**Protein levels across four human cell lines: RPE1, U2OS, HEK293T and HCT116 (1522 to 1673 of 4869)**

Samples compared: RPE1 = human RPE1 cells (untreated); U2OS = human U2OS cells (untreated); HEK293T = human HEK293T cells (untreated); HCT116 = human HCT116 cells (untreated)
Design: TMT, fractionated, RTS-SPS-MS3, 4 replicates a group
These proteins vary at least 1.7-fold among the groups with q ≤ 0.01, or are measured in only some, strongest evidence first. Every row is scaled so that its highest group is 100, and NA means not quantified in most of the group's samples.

SPTAN1, Spectrin alpha chain, non-erythrocytic 1: RPE1 = 100, U2OS = 68, HEK293T = 39, HCT116 = 33
HTATSF1, 17S U2 SnRNP complex component HTATSF1: RPE1 = 31, U2OS = 36, HEK293T = 100, HCT116 = 61
Mgu, Uroporphyrinogen-III synthase: RPE1 = 100, U2OS = 20, HEK293T = 15, HCT116 = 14
ARRB1, Beta-arrestin-1: RPE1 = 25, U2OS = 100, HEK293T = 52, HCT116 = 84
FABP5, Fatty acid-binding protein 5: RPE1 = 33, U2OS = 88, HEK293T = 20, HCT116 = 100
GGPS1, Geranylgeranyl pyrophosphate synthase: RPE1 = 43, U2OS = 45, HEK293T = 100, HCT116 = 29
SPTBN1, Spectrin beta chain, non-erythrocytic 1: RPE1 = 100, U2OS = 76, HEK293T = 34, HCT116 = 34
EHD1, EH domain-containing protein 1: RPE1 = 100, U2OS = 68, HEK293T = 34, HCT116 = 37
BAG2, BAG family molecular chaperone regulator 2: RPE1 = 47, U2OS = 100, HEK293T = 33, HCT116 = 78
TRIM32, E3 ubiquitin-protein ligase TRIM32: RPE1 = 100, U2OS = 58, HEK293T = 30, HCT116 = 65
SNX33, Sorting nexin-33: RPE1 = 100, U2OS = 59, HEK293T = 30, HCT116 = 24
PYGB, Glycogen phosphorylase, brain form: RPE1 = 100, U2OS = 48, HEK293T = 32, HCT116 = 62
RECQL4, ATP-dependent DNA helicase Q4: RPE1 = 26, U2OS = 94, HEK293T = 56, HCT116 = 100
SRR, Serine racemase: RPE1 = 100, U2OS = 48, HEK293T = 38, HCT116 = 20
GPAT3, Glycerol-3-phosphate acyltransferase 3: RPE1 = 53, U2OS = 61, HEK293T = 23, HCT116 = 100
FZD1, Frizzled-1: RPE1 = 100, U2OS = 86, HEK293T = 25, HCT116 = 47
L2HGDH, L-2-hydroxyglutarate dehydrogenase, mitochondrial: RPE1 = 24, U2OS = 100, HEK293T = 53, HCT116 = 51
ACTC1, Actin, alpha cardiac muscle 1: RPE1 = 100, U2OS = 64, HEK293T = 29, HCT116 = 50
UTP23, rRNA-processing protein UTP23 homolog: RPE1 = 22, U2OS = 60, HEK293T = 47, HCT116 = 100
B4GALNT1, Beta-1,4 N-acetylgalactosaminyltransferase 1: RPE1 = 100, U2OS = 85, HEK293T = 23, HCT116 = 46
TCF25, Ribosome quality control complex subunit TCF25: RPE1 = 40, U2OS = 30, HEK293T = 34, HCT116 = 100
SIL1, Nucleotide exchange factor SIL1: RPE1 = 100, U2OS = 30, HEK293T = 48, HCT116 = 77
CAMK2D, Calcium/calmodulin-dependent protein kinase type II subunit delta: RPE1 = 100, U2OS = 45, HEK293T = 28, HCT116 = 58
MARS2, Methionine--tRNA ligase, mitochondrial: RPE1 = 22, U2OS = 61, HEK293T = 83, HCT116 = 100
NBEA, Neurobeachin: RPE1 = 81, U2OS = 30, HEK293T = 100, HCT116 = 95
DVL1, Segment polarity protein dishevelled homolog DVL-1: RPE1 = 45, U2OS = 25, HEK293T = 35, HCT116 = 100
CLIP1, CAP-Gly domain-containing linker protein 1: RPE1 = 100, U2OS = 61, HEK293T = 32, HCT116 = 53
RELL1, RELT-like protein 1: RPE1 = 64, U2OS = 100, HEK293T = 20, HCT116 = 42
HACL1, 2-hydroxyacyl-CoA lyase 1: RPE1 = 40, U2OS = 40, HEK293T = 100, HCT116 = 30
RASSF8, Ras association domain-containing protein 8: RPE1 = 100, U2OS = 77, HEK293T = 51, HCT116 = 28
BCL7A, B-cell CLL/lymphoma 7 protein family member A: RPE1 = 37, U2OS = 24, HEK293T = 100, HCT116 = 35
PIK3CD, Phosphatidylinositol 4,5-bisphosphate 3-kinase catalytic subunit delta isoform: RPE1 = 100, U2OS = 82, HEK293T = 20, HCT116 = 51
LRRC40, Leucine-rich repeat-containing protein 40: RPE1 = 52, U2OS = 50, HEK293T = 100, HCT116 = 33
RUFY2, RUN and FYVE domain-containing protein 2: RPE1 = 100, U2OS = 73, HEK293T = 39, HCT116 = 29
AGTPBP1, Cytosolic carboxypeptidase 1: RPE1 = 32, U2OS = 35, HEK293T = 100, HCT116 = 32
PODXL, Podocalyxin: RPE1 = 64, U2OS = 100, HEK293T = 32, HCT116 = 51
SEC22B, Vesicle-trafficking protein SEC22b: RPE1 = 100, U2OS = 92, HEK293T = 43, HCT116 = 32
BACC1, BPTF-associated chromatin complex component 1: RPE1 = 92, U2OS = 27, HEK293T = 100, HCT116 = 30
SQLE, Squalene monooxygenase: RPE1 = 28, U2OS = 100, HEK293T = 42, HCT116 = 51
FAM76A, Protein FAM76A: RPE1 = 21, U2OS = 22, HEK293T = 100, HCT116 = 36
PAQR7, Membrane progestin receptor alpha: RPE1 = 82, U2OS = 93, HEK293T = 26, HCT116 = 100
DHTKD1, 2-oxoadipate dehydrogenase complex component E1: RPE1 = 46, U2OS = 39, HEK293T = 100, HCT116 = 31
GPD1L, Glycerol-3-phosphate dehydrogenase 1-like protein: RPE1 = 40, U2OS = 31, HEK293T = 100, HCT116 = 90
TTC33, Tetratricopeptide repeat protein 33: RPE1 = 37, U2OS = 26, HEK293T = 100, HCT116 = 38
WBP1L, WW domain binding protein 1-like: RPE1 = 100, U2OS = 100, HEK293T = 24, HCT116 = 28
NGLY1, Peptide-N(4)-(N-acetyl-beta-glucosaminyl)asparagine amidase: RPE1 = 71, U2OS = 74, HEK293T = 100, HCT116 = 28
NKX2-1, Homeobox protein Nkx-2.1: RPE1 = 28, U2OS = 33, HEK293T = 100, HCT116 = 18
PSMB9, Proteasome subunit beta type-9: RPE1 = 100, U2OS = 73, HEK293T = 17, HCT116 = 40
PTPRK, Receptor-type tyrosine-protein phosphatase kappa: RPE1 = 100, U2OS = 52, HEK293T = 32, HCT116 = 44
TFRC, Transferrin receptor protein 1: RPE1 = 54, U2OS = 92, HEK293T = 34, HCT116 = 100
ASMTL, Probable bifunctional dTTP/UTP pyrophosphatase/methyltransferase protein: RPE1 = 43, U2OS = 51, HEK293T = 33, HCT116 = 100
TPPP, Tubulin polymerization-promoting protein: RPE1 = 21, U2OS = 87, HEK293T = 98, HCT116 = 100
CNOT8, CCR4-NOT transcription complex subunit 8: RPE1 = 34, U2OS = 22, HEK293T = 100, HCT116 = 37
BCAR1, Breast cancer anti-estrogen resistance protein 1: RPE1 = 100, U2OS = 51, HEK293T = 30, HCT116 = 40
CUTC, Copper homeostasis protein cutC homolog: RPE1 = 41, U2OS = 27, HEK293T = 59, HCT116 = 100
ARHGAP1, Rho GTPase-activating protein 1: RPE1 = 100, U2OS = 51, HEK293T = 30, HCT116 = 42
PTPRM, Receptor-type tyrosine-protein phosphatase mu: RPE1 = 100, U2OS = 86, HEK293T = 26, HCT116 = 21
RRAS2, Ras-related protein R-Ras2: RPE1 = 100, U2OS = 82, HEK293T = 30, HCT116 = 47
VANGL2, Vang-like protein 2: RPE1 = 23, U2OS = 75, HEK293T = 100, HCT116 = 19
ZBTB7A, Zinc finger and BTB domain-containing protein 7A: RPE1 = 53, U2OS = 41, HEK293T = 26, HCT116 = 100
TRIM28, Transcription intermediary factor 1-beta: RPE1 = 52, U2OS = 32, HEK293T = 78, HCT116 = 100
ELL2, RNA polymerase II elongation factor ELL2: RPE1 = 100, U2OS = 26, HEK293T = 33, HCT116 = 26
NPHP3, Nephrocystin-3: RPE1 = 92, U2OS = 75, HEK293T = 100, HCT116 = 21
NEIL2, Endonuclease 8-like 2: RPE1 = 34, U2OS = 60, HEK293T = 26, HCT116 = 100
SLC38A10, Solute carrier family 38 member 10: RPE1 = 100, U2OS = 36, HEK293T = 26, HCT116 = 66
MGAT4B, Alpha-1,3-mannosyl-glycoprotein 4-beta-N-acetylglucosaminyltransferase B: RPE1 = 100, U2OS = 35, HEK293T = 26, HCT116 = 31
RASA1, Ras GTPase-activating protein 1: RPE1 = 100, U2OS = 56, HEK293T = 33, HCT116 = 38
GALM, Galactose mutarotase: RPE1 = 86, U2OS = 20, HEK293T = 100, HCT116 = 64
CEBPB, CCAAT/enhancer-binding protein beta: RPE1 = 100, U2OS = 89, HEK293T = 24, HCT116 = 78
ATP1B1, Sodium/potassium-transporting ATPase subunit beta-1: RPE1 = 83, U2OS = 100, HEK293T = 32, HCT116 = 63
KMT2B, Histone-lysine N-methyltransferase 2B: RPE1 = 63, U2OS = 100, HEK293T = 79, HCT116 = 28
RMDN2, Regulator of microtubule dynamics protein 2: RPE1 = 48, U2OS = 100, HEK293T = 34, HCT116 = 29
KTN1, Kinectin: RPE1 = 67, U2OS = 100, HEK293T = 49, HCT116 = 34
BCORL1, BCL-6 corepressor-like protein 1: RPE1 = 27, U2OS = 45, HEK293T = 100, HCT116 = 27
GPHN, Gephyrin: RPE1 = 33, U2OS = 100, HEK293T = 60, HCT116 = 77
AKT1, RAC-alpha serine/threonine-protein kinase: RPE1 = 100, U2OS = 35, HEK293T = 39, HCT116 = 73
SCLT1, Sodium channel and clathrin linker 1: RPE1 = 92, U2OS = 44, HEK293T = 100, HCT116 = 33
RUSC2, AP-4 complex accessory subunit RUSC2: RPE1 = 100, U2OS = 89, HEK293T = 23, HCT116 = 94
FAM169A, Soluble lamin-associated protein of 75 kDa: RPE1 = 28, U2OS = 56, HEK293T = 100, HCT116 = 96
SLC25A14, Brain mitochondrial carrier protein 1: RPE1 = 47, U2OS = 32, HEK293T = 100, HCT116 = 27
PBK, Lymphokine-activated killer T-cell-originated protein kinase: RPE1 = 52, U2OS = 100, HEK293T = 26, HCT116 = 64
FAM3A, Protein FAM3A: RPE1 = 70, U2OS = 36, HEK293T = 100, HCT116 = 30
CNPY3, Protein canopy homolog 3: RPE1 = 40, U2OS = 100, HEK293T = 32, HCT116 = 60
KDM8, Bifunctional peptidase and arginyl-hydroxylase JMJD5: RPE1 = 41, U2OS = 68, HEK293T = 100, HCT116 = 28
PTPN13, Tyrosine-protein phosphatase non-receptor type 13: RPE1 = 39, U2OS = 40, HEK293T = 100, HCT116 = 31
RAD54L2, Helicase ARIP4: RPE1 = 28, U2OS = 37, HEK293T = 100, HCT116 = 35
CSGALNACT2, Chondroitin sulfate N-acetylgalactosaminyltransferase 2: RPE1 = 100, U2OS = 77, HEK293T = 42, HCT116 = 26
TMT1B, Thiol S-methyltransferase TMT1B: RPE1 = 33, U2OS = 28, HEK293T = 42, HCT116 = 100
MTF2, Metal-response element-binding transcription factor 2: RPE1 = 27, U2OS = 44, HEK293T = 100, HCT116 = 53
SPDL1, Protein Spindly: RPE1 = 66, U2OS = 51, HEK293T = 100, HCT116 = 29
CRTAP, Cartilage-associated protein: RPE1 = 100, U2OS = 93, HEK293T = 49, HCT116 = 33
GGCX, Vitamin K-dependent gamma-carboxylase: RPE1 = 74, U2OS = 100, HEK293T = 52, HCT116 = 29
SMAD3, Mothers against decapentaplegic homolog 3: RPE1 = 100, U2OS = 54, HEK293T = 26, HCT116 = 31
PGGT1B, Geranylgeranyl transferase type-1 subunit beta: RPE1 = 63, U2OS = 26, HEK293T = 100, HCT116 = 92
PPT1, Palmitoyl-protein thioesterase 1: RPE1 = 63, U2OS = 100, HEK293T = 32, HCT116 = 21
TOM1L2, TOM1-like protein 2: RPE1 = 100, U2OS = 32, HEK293T = 53, HCT116 = 33
DIRAS1, GTP-binding protein Di-Ras1: RPE1 = 48, U2OS = 25, HEK293T = 57, HCT116 = 100
PGM2L1, Glucose 1,6-bisphosphate synthase: RPE1 = 74, U2OS = 100, HEK293T = 42, HCT116 = 32
SASS6, Spindle assembly abnormal protein 6 homolog: RPE1 = 30, U2OS = 48, HEK293T = 100, HCT116 = 53
UBN2, Ubinuclein-2: RPE1 = 25, U2OS = 29, HEK293T = 100, HCT116 = 40
HPRT1, Hypoxanthine-guanine phosphoribosyltransferase: RPE1 = 38, U2OS = 29, HEK293T = 100, HCT116 = 42
AMPD2, AMP deaminase 2: RPE1 = 51, U2OS = 100, HEK293T = 30, HCT116 = 34
FAM234A, Protein FAM234A: RPE1 = 100, U2OS = 37, HEK293T = 33, HCT116 = 29
TANC2, Protein TANC2: RPE1 = 31, U2OS = 100, HEK293T = 47, HCT116 = 77
ARRDC1, Arrestin domain-containing protein 1: RPE1 = 57, U2OS = 25, HEK293T = 74, HCT116 = 100
MPP2, MAGUK p55 subfamily member 2: RPE1 = 31, U2OS = 65, HEK293T = 100, HCT116 = 25
CALR, Calreticulin: RPE1 = 100, U2OS = 58, HEK293T = 27, HCT116 = 40
TUBE1, Tubulin epsilon chain: RPE1 = 20, U2OS = 46, HEK293T = 100, HCT116 = 99
TCAF1, TRPM8 channel-associated factor 1: RPE1 = 58, U2OS = 31, HEK293T = 100, HCT116 = 46
RPF1, Ribosome production factor 1: RPE1 = 31, U2OS = 39, HEK293T = 52, HCT116 = 100
UQCC6, Ubiquinol-cytochrome c reductase complex assembly factor 6: RPE1 = 51, U2OS = 26, HEK293T = 100, HCT116 = 74
USP1, Ubiquitin carboxyl-terminal hydrolase 1: RPE1 = 43, U2OS = 58, HEK293T = 100, HCT116 = 33
CORO2A, Coronin-2A: RPE1 = 27, U2OS = 100, HEK293T = 46, HCT116 = 60
TOM1, Target of Myb1 membrane trafficking protein: RPE1 = 58, U2OS = 100, HEK293T = 61, HCT116 = 28
CCDC117, Coiled-coil domain-containing protein 117: RPE1 = 26, U2OS = 50, HEK293T = 100, HCT116 = 52
NOLC1, Nucleolar and coiled-body phosphoprotein 1: RPE1 = 38, U2OS = 25, HEK293T = 53, HCT116 = 100
MDC1, Mediator of DNA damage checkpoint protein 1: RPE1 = 32, U2OS = 72, HEK293T = 100, HCT116 = 83
RPS6KA4, Ribosomal protein S6 kinase alpha-4: RPE1 = 100, U2OS = 42, HEK293T = 31, HCT116 = 98
PKM, Pyruvate kinase PKM: RPE1 = 100, U2OS = 82, HEK293T = 32, HCT116 = 53
NANS, N-acetylneuraminate-9-phosphate synthase: RPE1 = 100, U2OS = 56, HEK293T = 41, HCT116 = 23
NAPA, Alpha-soluble NSF attachment protein: RPE1 = 100, U2OS = 84, HEK293T = 67, HCT116 = 32
FASN, Fatty acid synthase: RPE1 = 34, U2OS = 67, HEK293T = 60, HCT116 = 100
WDR44, WD repeat-containing protein 44: RPE1 = 79, U2OS = 32, HEK293T = 100, HCT116 = 54
RNF2, E3 ubiquitin-protein ligase RING2: RPE1 = 30, U2OS = 61, HEK293T = 100, HCT116 = 61
NOM1, Nucleolar MIF4G domain-containing protein 1: RPE1 = 38, U2OS = 30, HEK293T = 87, HCT116 = 100
CEP170, Centrosomal protein of 170 kDa: RPE1 = 100, U2OS = 34, HEK293T = 53, HCT116 = 35
ECI1, Enoyl-CoA delta isomerase 1, mitochondrial: RPE1 = 27, U2OS = 57, HEK293T = 63, HCT116 = 100
PMM1, Phosphomannomutase 1: RPE1 = 89, U2OS = 100, HEK293T = 32, HCT116 = 39
MKRN1, E3 ubiquitin-protein ligase makorin-1: RPE1 = 52, U2OS = 27, HEK293T = 100, HCT116 = 72
DCP2, m7GpppN-mRNA hydrolase: RPE1 = 32, U2OS = 63, HEK293T = 100, HCT116 = 44
PGLS, 6-phosphogluconolactonase: RPE1 = 100, U2OS = 22, HEK293T = 24, HCT116 = 17
NASP, Nuclear autoantigenic sperm protein: RPE1 = 34, U2OS = 99, HEK293T = 100, HCT116 = 56
MPDU1, Mannose-P-dolichol utilization defect 1 protein: RPE1 = 100, U2OS = 43, HEK293T = 49, HCT116 = 28
MTERF3, Transcription termination factor 3, mitochondrial: RPE1 = 28, U2OS = 34, HEK293T = 47, HCT116 = 100
CHPF, Chondroitin sulfate synthase 2: RPE1 = 57, U2OS = 34, HEK293T = 27, HCT116 = 100
ACTR2, Actin-related protein 2: RPE1 = 100, U2OS = 52, HEK293T = 35, HCT116 = 40
RPIA, Ribose-5-phosphate isomerase: RPE1 = 22, U2OS = 71, HEK293T = 62, HCT116 = 100
SNTA1, Alpha-1-syntrophin: RPE1 = 65, U2OS = 85, HEK293T = 100, HCT116 = 27
NECTIN2, Nectin-2: RPE1 = 65, U2OS = 100, HEK293T = 31, HCT116 = 44
SLC16A7, Monocarboxylate transporter 2: RPE1 = 100, U2OS = 64, HEK293T = 25, HCT116 = 57
PALD1, Paladin: RPE1 = 31, U2OS = 52, HEK293T = 49, HCT116 = 100
TRPM4, Transient receptor potential cation channel subfamily M member 4: RPE1 = 63, U2OS = 100, HEK293T = 26, HCT116 = 62
POLR2M, DNA-directed RNA polymerase II subunit GRINL1A: RPE1 = 41, U2OS = 100, HEK293T = 33, HCT116 = 53
MYCBP2, E3 ubiquitin-protein ligase MYCBP2: RPE1 = 46, U2OS = 35, HEK293T = 100, HCT116 = 49
ARPC2, Actin-related protein 2/3 complex subunit 2: RPE1 = 100, U2OS = 50, HEK293T = 34, HCT116 = 41
LONP1, Lon protease homolog, mitochondrial: RPE1 = 61, U2OS = 35, HEK293T = 57, HCT116 = 100
TERF2, Telomeric repeat-binding factor 2: RPE1 = 30, U2OS = 56, HEK293T = 61, HCT116 = 100
AIFM1, Apoptosis-inducing factor 1, mitochondrial: RPE1 = 36, U2OS = 34, HEK293T = 100, HCT116 = 44
TK1, Thymidine kinase, cytosolic: RPE1 = 30, U2OS = 97, HEK293T = 38, HCT116 = 100
STK26, Serine/threonine-protein kinase 26: RPE1 = 33, U2OS = 46, HEK293T = 100, HCT116 = 47
ANXA5, Annexin A5: RPE1 = 100, U2OS = 73, HEK293T = 32, HCT116 = 41
SH3BP1, SH3 domain-binding protein 1: RPE1 = 40, U2OS = 64, HEK293T = 36, HCT116 = 100